**Hippocampal metabolites in female Sprague-Dawley rats given nicotine, oral contraceptives or both for one month**

Adult female Sprague-Dawley rats with regular estrous cycles received saline, nicotine (6 mg/kg), an oral contraceptive, or nicotine together with the oral contraceptive for a month. One hippocampus from each rat was then frozen and profiled by reversed-phase LC-MS in positive mode. Earlier work linked nicotine toxicity in the female hippocampus, made worse by oral contraceptives, to impaired mitochondrial complex IV and increased reactive oxygen species. This comparison asks how those treatments shift small-molecule metabolism in the tissue.

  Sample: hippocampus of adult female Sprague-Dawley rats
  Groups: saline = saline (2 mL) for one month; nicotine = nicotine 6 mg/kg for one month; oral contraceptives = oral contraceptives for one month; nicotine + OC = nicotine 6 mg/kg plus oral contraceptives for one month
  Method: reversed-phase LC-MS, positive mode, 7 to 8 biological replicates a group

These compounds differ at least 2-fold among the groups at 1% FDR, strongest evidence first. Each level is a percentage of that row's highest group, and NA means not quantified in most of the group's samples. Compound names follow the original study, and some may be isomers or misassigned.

| metabolite | saline | nicotine | oral contraceptives | nicotine + OC |
| --- | --- | --- | --- | --- |
| 3-Methylhistamine | 15 | 18 | 93 | 100 |
| Cytidine | 100 | 91 | 35 | 34 |
| Deoxycytidine | 100 | 100 | 45 | 50 |
| Cystathionine | 39 | 59 | 79 | 100 |
| Succinic acid | 41 | 59 | 53 | 100 |

The clearest differences separate the two groups given oral contraceptives from the other two: 3-methylhistamine (a histamine breakdown product) and cystathionine (a transsulfuration intermediate) are higher with oral contraceptives, while the nucleosides cytidine and deoxycytidine are lower. Nicotine alone looks much like saline for 3-methylhistamine and the two nucleosides, but raises cystathionine and succinate moderately. Succinate, a TCA-cycle intermediate, is highest when nicotine and the oral contraceptive are combined.